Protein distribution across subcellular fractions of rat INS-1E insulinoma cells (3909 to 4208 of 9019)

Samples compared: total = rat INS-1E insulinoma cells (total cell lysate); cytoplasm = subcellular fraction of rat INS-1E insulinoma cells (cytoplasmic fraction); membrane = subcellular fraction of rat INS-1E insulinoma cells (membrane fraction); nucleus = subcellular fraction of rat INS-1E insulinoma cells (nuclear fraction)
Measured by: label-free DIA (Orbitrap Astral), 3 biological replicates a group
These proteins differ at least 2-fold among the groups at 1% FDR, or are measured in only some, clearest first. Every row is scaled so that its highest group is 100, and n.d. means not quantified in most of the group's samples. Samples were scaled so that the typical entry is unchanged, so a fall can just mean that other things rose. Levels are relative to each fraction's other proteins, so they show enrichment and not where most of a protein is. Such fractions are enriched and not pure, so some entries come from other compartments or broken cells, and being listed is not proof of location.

Emc6	total = 51, cytoplasm = n.d., membrane = 100, nucleus = 13
Grwd1	total = 24, cytoplasm = 22, membrane = 10, nucleus = 100
Sh3glb2	total = 48, cytoplasm = 100, membrane = 9, nucleus = 9
LOC134480797	total = 8, cytoplasm = n.d., membrane = 12, nucleus = 100
Ewsr1	total = 38, cytoplasm = 13, membrane = 100, nucleus = 60
Ccnd3	total = 37, cytoplasm = 100, membrane = 9, nucleus = n.d.
Unc13b	total = 13, cytoplasm = n.d., membrane = 22, nucleus = 100
Prr3	total = 12, cytoplasm = n.d., membrane = 19, nucleus = 100
Src	total = 60, cytoplasm = 12, membrane = 94, nucleus = 100
Washc5	total = 47, cytoplasm = 29, membrane = 100, nucleus = 15
Rmdn1	total = 48, cytoplasm = 7, membrane = 100, nucleus = 22
Gsdma	total = 37, cytoplasm = 100, membrane = n.d., nucleus = 6
Mpp7	total = 28, cytoplasm = 13, membrane = 38, nucleus = 100
Parvb	total = 63, cytoplasm = 100, membrane = 13, nucleus = 13
Prkd3	total = 38, cytoplasm = 100, membrane = 12, nucleus = 52
Ccdc115	total = 87, cytoplasm = 86, membrane = 100, nucleus = 13
Pde4dip	total = 24, cytoplasm = 50, membrane = 16, nucleus = 100
Bcl7a	total = 17, cytoplasm = 13, membrane = 20, nucleus = 100
Amz2	total = 45, cytoplasm = 100, membrane = 14, nucleus = 17
Fbxo42	total = 37, cytoplasm = 100, membrane = 9, nucleus = n.d.
Sh3pxd2a	total = 43, cytoplasm = 100, membrane = 14, nucleus = 8
Cyp51a1	total = 35, cytoplasm = n.d., membrane = 100, nucleus = 15
Tbc1d31	total = 13, cytoplasm = 9, membrane = 10, nucleus = 100
Cenpq	total = 13, cytoplasm = n.d., membrane = 17, nucleus = 100
Pik3c2a	total = 19, cytoplasm = 11, membrane = 14, nucleus = 100
Zrsr2	total = 13, cytoplasm = n.d., membrane = 10, nucleus = 100
Znf260	total = 14, cytoplasm = 11, membrane = 10, nucleus = 100
Ica1	total = 39, cytoplasm = 100, membrane = 16, nucleus = 13
Asph	total = 33, cytoplasm = n.d., membrane = 100, nucleus = 17
Nbas	total = 35, cytoplasm = n.d., membrane = 100, nucleus = 15
Cacnb2	total = 32, cytoplasm = 12, membrane = 59, nucleus = 100
Ttf1	total = 13, cytoplasm = n.d., membrane = 21, nucleus = 100
Cdan1	total = 30, cytoplasm = 100, membrane = 8, nucleus = 10
Fxr2	total = 27, cytoplasm = 11, membrane = 30, nucleus = 100
Strip1	total = 42, cytoplasm = 100, membrane = 32, nucleus = 15
Tyk2	total = 29, cytoplasm = 14, membrane = 45, nucleus = 100
Atp9b	total = 35, cytoplasm = 13, membrane = 100, nucleus = 24
Get1	total = 33, cytoplasm = n.d., membrane = 100, nucleus = 14
Tspyl2	total = 25, cytoplasm = 13, membrane = 56, nucleus = 100
Lsm6	total = 41, cytoplasm = 71, membrane = 13, nucleus = 100
ENSRNOG00000068549	total = 9, cytoplasm = n.d., membrane = 100, nucleus = 10
Setd3	total = 74, cytoplasm = 100, membrane = 59, nucleus = 13
Wdr3	total = 15, cytoplasm = n.d., membrane = 20, nucleus = 100
Zfp26	total = 15, cytoplasm = 11, membrane = 12, nucleus = 100
Ptk7	total = 60, cytoplasm = 13, membrane = 86, nucleus = 100
Flcn	total = 44, cytoplasm = 100, membrane = 13, nucleus = 44
Snx30	total = 58, cytoplasm = 100, membrane = 43, nucleus = 13
Plscr3	total = 84, cytoplasm = 8, membrane = 100, nucleus = 55
Cog6	total = 43, cytoplasm = 100, membrane = 34, nucleus = 12
Hpse	total = 39, cytoplasm = 8, membrane = 100, nucleus = 41
Armcx2	total = 26, cytoplasm = 14, membrane = 53, nucleus = 100
Elob	total = 34, cytoplasm = 100, membrane = 8, nucleus = 16
Dpm3	total = 41, cytoplasm = n.d., membrane = 100, nucleus = 13
Tspyl1	total = 16, cytoplasm = 13, membrane = 31, nucleus = 100
Kmt5b	total = 11, cytoplasm = n.d., membrane = 13, nucleus = 100
Crtap	total = 16, cytoplasm = n.d., membrane = 23, nucleus = 100
Pcnt	total = 19, cytoplasm = 16, membrane = 17, nucleus = 100
Eef1d	total = 43, cytoplasm = 81, membrane = 100, nucleus = 15
Banp	total = 30, cytoplasm = 10, membrane = 51, nucleus = 100
Heatr6	total = 41, cytoplasm = 100, membrane = 15, nucleus = 13
Prmt2	total = 51, cytoplasm = 100, membrane = 9, nucleus = n.d.
Cutc	total = 47, cytoplasm = 100, membrane = n.d., nucleus = 7
Ccdc71l	total = 9, cytoplasm = n.d., membrane = n.d., nucleus = 100
Ccdc167	total = 43, cytoplasm = n.d., membrane = 100, nucleus = 13
Exosc9	total = 20, cytoplasm = 13, membrane = 22, nucleus = 100
Tada3	total = 37, cytoplasm = 12, membrane = 100, nucleus = 35
Rab11fip2	total = 18, cytoplasm = 13, membrane = 25, nucleus = 100
Rnf187	total = 36, cytoplasm = 100, membrane = 10, nucleus = 16
Stx6	total = 68, cytoplasm = 11, membrane = 100, nucleus = 69
Ltbp3	total = 70, cytoplasm = 12, membrane = 100, nucleus = 84
Galc	total = 17, cytoplasm = 8, membrane = 22, nucleus = 100
Agap3	total = 35, cytoplasm = 100, membrane = 15, nucleus = 23
Plgrkt	total = 22, cytoplasm = n.d., membrane = 10, nucleus = 100
Zfp207	total = 36, cytoplasm = 12, membrane = 100, nucleus = 19
Hsd3b7	total = 38, cytoplasm = 8, membrane = 100, nucleus = 18
Arcn1	total = 44, cytoplasm = 15, membrane = 100, nucleus = 16
Usp19	total = 46, cytoplasm = 100, membrane = 36, nucleus = 16
Wdr24	total = 25, cytoplasm = 12, membrane = 26, nucleus = 100
Dph1	total = 29, cytoplasm = 100, membrane = 7, nucleus = 5
Lpcat1	total = 32, cytoplasm = n.d., membrane = 100, nucleus = 17
Tmem120a	total = 34, cytoplasm = n.d., membrane = 100, nucleus = 18
Bdh1	total = 31, cytoplasm = n.d., membrane = 100, nucleus = 16
Nif3l1	total = 52, cytoplasm = 100, membrane = 11, nucleus = 9
Ppm1f	total = 36, cytoplasm = 100, membrane = n.d., nucleus = 2
Lsm3	total = 18, cytoplasm = 20, membrane = 9, nucleus = 100
Sumf2	total = 56, cytoplasm = 11, membrane = 100, nucleus = 17
Plekhh3	total = 38, cytoplasm = 11, membrane = 81, nucleus = 100
Lsm2	total = 23, cytoplasm = 45, membrane = 11, nucleus = 100
Esf1	total = 33, cytoplasm = 15, membrane = 59, nucleus = 100
Cenpt	total = 19, cytoplasm = n.d., membrane = 8, nucleus = 100
Rrp1b	total = 18, cytoplasm = n.d., membrane = 33, nucleus = 100
Qtrt2	total = 64, cytoplasm = 100, membrane = 16, nucleus = 11
Tmem263	total = 43, cytoplasm = 100, membrane = 49, nucleus = 5
Cog7	total = 56, cytoplasm = 100, membrane = 43, nucleus = 13
Rprd1b	total = 24, cytoplasm = 37, membrane = 16, nucleus = 100
Bahd1	total = 19, cytoplasm = 11, membrane = 30, nucleus = 100
Nsd3	total = 15, cytoplasm = n.d., membrane = 46, nucleus = 100
Dpagt1	total = 41, cytoplasm = n.d., membrane = 100, nucleus = 13
Cggbp1	total = 47, cytoplasm = 10, membrane = 100, nucleus = 11
Psmb10	total = 57, cytoplasm = 100, membrane = 8, nucleus = 9
Mthfd1l	total = 38, cytoplasm = 9, membrane = 100, nucleus = 17
Tp53bp2	total = 24, cytoplasm = 29, membrane = 14, nucleus = 100
Plp2	total = 67, cytoplasm = 9, membrane = 100, nucleus = 74
Ankrd13a	total = 54, cytoplasm = 100, membrane = 12, nucleus = 25
Yipf1	total = 34, cytoplasm = 12, membrane = 100, nucleus = 33
Dync1li1	total = 34, cytoplasm = 100, membrane = 16, nucleus = 52
Cox6a1	total = 11, cytoplasm = n.d., membrane = 10, nucleus = 100
Sptlc2	total = 37, cytoplasm = n.d., membrane = 100, nucleus = 16
Sos2	total = 30, cytoplasm = 100, membrane = n.d., nucleus = 11
Prpf31	total = 17, cytoplasm = 13, membrane = 18, nucleus = 100
Chaf1b	total = 16, cytoplasm = 14, membrane = 22, nucleus = 100
Nmnat1	total = 15, cytoplasm = n.d., membrane = 13, nucleus = 100
Tatdn2	total = 17, cytoplasm = 11, membrane = 22, nucleus = 100
Rab2b	total = 39, cytoplasm = 13, membrane = 100, nucleus = 51
Jmjd6	total = 43, cytoplasm = 100, membrane = 16, nucleus = 20
Agpat1	total = 39, cytoplasm = n.d., membrane = 100, nucleus = 14
Zc3h13	total = 18, cytoplasm = 10, membrane = 17, nucleus = 100
Btf3l4	total = 32, cytoplasm = 100, membrane = 19, nucleus = 13
Ube2b	total = 26, cytoplasm = 100, membrane = 11, nucleus = n.d.
Mkln1	total = 44, cytoplasm = 100, membrane = 16, nucleus = 15
Zfp518b	total = 11, cytoplasm = n.d., membrane = 13, nucleus = 100
Jcad	total = 10, cytoplasm = n.d., membrane = n.d., nucleus = 100
Pja2	total = 33, cytoplasm = 100, membrane = 12, nucleus = 22
Eloa	total = 39, cytoplasm = 12, membrane = 100, nucleus = 18
Arhgap27	total = 27, cytoplasm = 100, membrane = 10, nucleus = 19
Mfap1a	total = 15, cytoplasm = n.d., membrane = 17, nucleus = 100
C1h19orf47	total = 13, cytoplasm = n.d., membrane = 17, nucleus = 100
Myh10	total = 31, cytoplasm = 100, membrane = 12, nucleus = 17
Xpo7	total = 39, cytoplasm = 100, membrane = 14, nucleus = 32
Gtf3c6	total = 21, cytoplasm = 5, membrane = 54, nucleus = 100
Trim39	total = 8, cytoplasm = n.d., membrane = 8, nucleus = 100
Paxip1	total = 42, cytoplasm = 13, membrane = 100, nucleus = 32
Ddx39a	total = 18, cytoplasm = 13, membrane = 19, nucleus = 100
Hps1	total = 43, cytoplasm = 100, membrane = 15, nucleus = 8
Srp9	total = 66, cytoplasm = 14, membrane = 100, nucleus = 19
Rabl3	total = 36, cytoplasm = 13, membrane = 100, nucleus = 24
Utrn	total = 27, cytoplasm = 16, membrane = 34, nucleus = 100
Ncoa6	total = 35, cytoplasm = 14, membrane = 100, nucleus = 12
Cyth3	total = 32, cytoplasm = 100, membrane = 8, nucleus = 15
Enpp4	total = 70, cytoplasm = 9, membrane = 66, nucleus = 100
Ralbp1	total = 40, cytoplasm = 100, membrane = 15, nucleus = 95
Dnaja3	total = 19, cytoplasm = n.d., membrane = 37, nucleus = 100
Ckmt1	total = 72, cytoplasm = 13, membrane = 96, nucleus = 100
Gpaa1	total = 37, cytoplasm = n.d., membrane = 100, nucleus = 19
Tcf12	total = 18, cytoplasm = 9, membrane = 14, nucleus = 100
Rab2a	total = 53, cytoplasm = 14, membrane = 100, nucleus = 70
Cenpp	total = 15, cytoplasm = n.d., membrane = 15, nucleus = 100
Med4	total = 35, cytoplasm = 13, membrane = 100, nucleus = 59
Bri3bp	total = 38, cytoplasm = n.d., membrane = 100, nucleus = 17
Tmem160	total = 16, cytoplasm = n.d., membrane = 32, nucleus = 100
Skic3	total = 56, cytoplasm = 100, membrane = 51, nucleus = 14
Atp5mg	total = 37, cytoplasm = n.d., membrane = 100, nucleus = 16
Cfap20	total = 17, cytoplasm = 30, membrane = 14, nucleus = 100
Rrp15	total = 19, cytoplasm = n.d., membrane = 11, nucleus = 100
Zscan30	total = 8, cytoplasm = n.d., membrane = n.d., nucleus = 100
Hgs	total = 53, cytoplasm = 100, membrane = 22, nucleus = 14
Reep4	total = 34, cytoplasm = 13, membrane = 100, nucleus = 16
Kdm4c	total = 19, cytoplasm = 14, membrane = 23, nucleus = 100
Ddah1	total = 40, cytoplasm = 100, membrane = 10, nucleus = n.d.
Aldh4a1	total = 38, cytoplasm = n.d., membrane = 100, nucleus = 14
Fam76a	total = 37, cytoplasm = 11, membrane = 100, nucleus = 28
Taok3	total = 64, cytoplasm = 100, membrane = 57, nucleus = 14
Hypk	total = 31, cytoplasm = 100, membrane = 11, nucleus = 6
Tmem138	total = 22, cytoplasm = 12, membrane = 44, nucleus = 100
Fbxl4	total = 17, cytoplasm = 11, membrane = 12, nucleus = 100
Sec63	total = 31, cytoplasm = n.d., membrane = 100, nucleus = 18
Gmfg	total = 40, cytoplasm = 100, membrane = 8, nucleus = 30
Cdkn1b	total = 15, cytoplasm = 100, membrane = 7, nucleus = 7
Mycbp	total = 30, cytoplasm = 87, membrane = 12, nucleus = 100
Phyh	total = 43, cytoplasm = 9, membrane = 100, nucleus = 22
Reep1	total = 51, cytoplasm = 15, membrane = 100, nucleus = 13
Rgs10	total = 41, cytoplasm = 100, membrane = 8, nucleus = n.d.
Zfp318	total = 15, cytoplasm = n.d., membrane = 20, nucleus = 100
Hnf4a	total = 37, cytoplasm = 15, membrane = 77, nucleus = 100
Rab18	total = 47, cytoplasm = 12, membrane = 100, nucleus = 50
Elovl1	total = 34, cytoplasm = n.d., membrane = 100, nucleus = 11
Copz1	total = 41, cytoplasm = 14, membrane = 100, nucleus = 22
Nol3	total = 38, cytoplasm = 100, membrane = n.d., nucleus = 7
Cnnm2	total = 16, cytoplasm = n.d., membrane = 20, nucleus = 100
Clk4	total = 13, cytoplasm = n.d., membrane = 9, nucleus = 100
Snrpd3	total = 15, cytoplasm = 8, membrane = 19, nucleus = 100
Fanca	total = 18, cytoplasm = 15, membrane = 27, nucleus = 100
Actr3b	total = 30, cytoplasm = 95, membrane = 12, nucleus = 100
Ccnc	total = 38, cytoplasm = 10, membrane = 100, nucleus = 64
Phip	total = 13, cytoplasm = 20, membrane = 16, nucleus = 100
Dach1	total = 44, cytoplasm = 16, membrane = 100, nucleus = 19
Coro1b	total = 20, cytoplasm = 24, membrane = 15, nucleus = 100
Tchp	total = 20, cytoplasm = 19, membrane = 16, nucleus = 100
Fam76b	total = 37, cytoplasm = 11, membrane = 100, nucleus = 74
Dtnbp1	total = 42, cytoplasm = 100, membrane = 25, nucleus = 9
Slc35c1	total = 38, cytoplasm = n.d., membrane = 100, nucleus = 14
Tbc1d23	total = 65, cytoplasm = 100, membrane = 55, nucleus = 14
Cript	total = 79, cytoplasm = 100, membrane = 56, nucleus = 7
Mapkapk5	total = 26, cytoplasm = 100, membrane = 10, nucleus = 30
Celf2	total = 69, cytoplasm = 13, membrane = 96, nucleus = 100
Necap2	total = 46, cytoplasm = 100, membrane = 15, nucleus = 15
Zfp780b	total = 11, cytoplasm = n.d., membrane = 11, nucleus = 100
Cdk12	total = 39, cytoplasm = 8, membrane = 100, nucleus = 33
Cers1	total = 33, cytoplasm = n.d., membrane = 100, nucleus = 14
Zfp281	total = 27, cytoplasm = 15, membrane = 40, nucleus = 100
Ccdc127	total = 16, cytoplasm = n.d., membrane = 11, nucleus = 100
Ppp2cb	total = 51, cytoplasm = 100, membrane = 13, nucleus = 41
Tacc2	total = 28, cytoplasm = 100, membrane = 13, nucleus = 12
Cers2	total = 47, cytoplasm = n.d., membrane = 100, nucleus = 16
Cwc27	total = 39, cytoplasm = 65, membrane = 13, nucleus = 100
Sdhaf1	total = 49, cytoplasm = 9, membrane = 100, nucleus = 14
Exosc3	total = 24, cytoplasm = 13, membrane = 28, nucleus = 100
Smpd3	total = 100, cytoplasm = 11, membrane = 56, nucleus = 52
Slc37a1	total = 38, cytoplasm = 10, membrane = 100, nucleus = 33
Qrich1	total = 64, cytoplasm = 100, membrane = 18, nucleus = 12
Cic	total = 36, cytoplasm = 23, membrane = 100, nucleus = 15
Hsf1	total = 56, cytoplasm = 100, membrane = 12, nucleus = 10
Bud13	total = 14, cytoplasm = n.d., membrane = 14, nucleus = 100
Pcm1	total = 19, cytoplasm = 16, membrane = 19, nucleus = 100
Commd4	total = 43, cytoplasm = 14, membrane = 100, nucleus = 15
Prmt1	total = 55, cytoplasm = 100, membrane = 13, nucleus = 67
Dock6	total = 34, cytoplasm = 16, membrane = 73, nucleus = 100
Phf8	total = 37, cytoplasm = 15, membrane = 100, nucleus = 56
Gas2l1	total = 18, cytoplasm = 22, membrane = 15, nucleus = 100
Bbx	total = 44, cytoplasm = 14, membrane = 100, nucleus = 71
Pcdhgb7	total = 44, cytoplasm = 11, membrane = 70, nucleus = 100
Tpx2	total = 29, cytoplasm = 8, membrane = 71, nucleus = 100
Cmip	total = 42, cytoplasm = 100, membrane = 14, nucleus = 19
Tnk2	total = 19, cytoplasm = 13, membrane = 11, nucleus = 100
Zfp878	total = 21, cytoplasm = n.d., membrane = 9, nucleus = 100
Derl2	total = 34, cytoplasm = n.d., membrane = 100, nucleus = 18
Retsat	total = 40, cytoplasm = n.d., membrane = 100, nucleus = 18
Ap3m2	total = 41, cytoplasm = 100, membrane = 14, nucleus = 13
Ppl	total = 39, cytoplasm = 100, membrane = 14, nucleus = 81
Washc2	total = 42, cytoplasm = 31, membrane = 100, nucleus = 16
Ing3	total = 46, cytoplasm = 7, membrane = 100, nucleus = 72
Lbr	total = 17, cytoplasm = n.d., membrane = 20, nucleus = 100
AABR07028615.1	total = 41, cytoplasm = 100, membrane = 15, nucleus = 58
Hadh	total = 42, cytoplasm = 14, membrane = 100, nucleus = 16
Trmt6	total = 64, cytoplasm = 100, membrane = 90, nucleus = 14
Slf2	total = 13, cytoplasm = n.d., membrane = 24, nucleus = 100
Vmp1	total = 34, cytoplasm = n.d., membrane = 100, nucleus = 14
Mapre3	total = 39, cytoplasm = 100, membrane = 15, nucleus = 17
Znf672	total = 42, cytoplasm = 100, membrane = 13, nucleus = 21
Chchd1	total = 8, cytoplasm = n.d., membrane = 100, nucleus = n.d.
Abi1	total = 35, cytoplasm = 100, membrane = 27, nucleus = 12
Tnpo3	total = 47, cytoplasm = 100, membrane = 15, nucleus = 75
Kiaa0319l	total = 51, cytoplasm = 12, membrane = 100, nucleus = 61
Als2	total = 38, cytoplasm = 100, membrane = 14, nucleus = 10
Net1	total = 24, cytoplasm = 12, membrane = 35, nucleus = 100
Spindoc	total = 36, cytoplasm = 13, membrane = 93, nucleus = 100
Cit	total = 18, cytoplasm = 15, membrane = 23, nucleus = 100
Nova2	total = 27, cytoplasm = 21, membrane = 13, nucleus = 100
Mia2	total = 49, cytoplasm = n.d., membrane = 100, nucleus = 19
Cenpl	total = 11, cytoplasm = n.d., membrane = n.d., nucleus = 100
Ccdc85c	total = 26, cytoplasm = 100, membrane = 12, nucleus = 49
Dctn2	total = 24, cytoplasm = 100, membrane = 7, nucleus = 28
Pigw	total = 28, cytoplasm = n.d., membrane = 100, nucleus = 14
Fam98c	total = 53, cytoplasm = 100, membrane = 51, nucleus = 15
Tubb5	total = 38, cytoplasm = 100, membrane = 11, nucleus = 55
Prdm15	total = 15, cytoplasm = n.d., membrane = 15, nucleus = 100
Bend3	total = 14, cytoplasm = n.d., membrane = 22, nucleus = 100
Ppil1	total = 65, cytoplasm = 100, membrane = 16, nucleus = 50
Dlgap5	total = 38, cytoplasm = 100, membrane = 12, nucleus = 18
Scfd2	total = 42, cytoplasm = 18, membrane = 100, nucleus = 14
Kif12	total = 43, cytoplasm = 100, membrane = 14, nucleus = 96
Serpini1	total = 44, cytoplasm = 12, membrane = 100, nucleus = 38
Tgoln2	total = 36, cytoplasm = 10, membrane = 100, nucleus = 16
Ubxn2a	total = 28, cytoplasm = 100, membrane = 9, nucleus = n.d.
Casp8ap2	total = 14, cytoplasm = n.d., membrane = 18, nucleus = 100
Golm1	total = 62, cytoplasm = 10, membrane = 100, nucleus = 31
Dhx15	total = 30, cytoplasm = 50, membrane = 16, nucleus = 100
Smad2	total = 48, cytoplasm = 100, membrane = 16, nucleus = 18
Mblac2	total = 60, cytoplasm = 13, membrane = 100, nucleus = 41
Zfp788	total = 10, cytoplasm = n.d., membrane = 9, nucleus = 100
Ephb2	total = 48, cytoplasm = 10, membrane = 52, nucleus = 100
Whamm	total = 38, cytoplasm = 14, membrane = 100, nucleus = 37
Stc1	total = 71, cytoplasm = 15, membrane = 100, nucleus = 31
Tubb1	total = 19, cytoplasm = 100, membrane = 6, nucleus = 25
Kbtbd4	total = 46, cytoplasm = 100, membrane = 11, nucleus = 15
Tmem208	total = 28, cytoplasm = n.d., membrane = 100, nucleus = 8
Tap1	total = 37, cytoplasm = n.d., membrane = 100, nucleus = 16
Slc12a7	total = 52, cytoplasm = 9, membrane = 100, nucleus = 84
E2f6	total = 13, cytoplasm = n.d., membrane = 20, nucleus = 100
Fam234b	total = 70, cytoplasm = 12, membrane = 97, nucleus = 100
Dstyk	total = 50, cytoplasm = 100, membrane = 30, nucleus = 14
Rbpj	total = 34, cytoplasm = 13, membrane = 100, nucleus = 26
Ddi2	total = 52, cytoplasm = 100, membrane = 16, nucleus = 18
Ctbp1	total = 19, cytoplasm = 13, membrane = 28, nucleus = 100
Sigirr	total = 75, cytoplasm = 12, membrane = 100, nucleus = 51
Foxo1	total = 40, cytoplasm = 100, membrane = 16, nucleus = 14
Hnrnpd	total = 37, cytoplasm = 15, membrane = 62, nucleus = 100
Trim14	total = 14, cytoplasm = 18, membrane = 12, nucleus = 100
Rapgef6	total = 36, cytoplasm = 100, membrane = 11, nucleus = 7
Nucb1	total = 50, cytoplasm = 7, membrane = 90, nucleus = 100
Med19	total = 41, cytoplasm = 10, membrane = 96, nucleus = 100
Rdx	total = 34, cytoplasm = 100, membrane = 14, nucleus = 17
Dnajb5	total = 39, cytoplasm = 100, membrane = 14, nucleus = 58
Gcn1	total = 56, cytoplasm = 48, membrane = 100, nucleus = 15
Klhl15	total = 18, cytoplasm = 17, membrane = 13, nucleus = 100
Coq4	total = 47, cytoplasm = n.d., membrane = 100, nucleus = 13
Pla2g15	total = 53, cytoplasm = 8, membrane = 100, nucleus = 11
Zfp719	total = 13, cytoplasm = 13, membrane = 20, nucleus = 100
Ikzf4	total = 13, cytoplasm = n.d., membrane = 13, nucleus = 100
Parp4	total = 46, cytoplasm = 100, membrane = n.d., nucleus = 17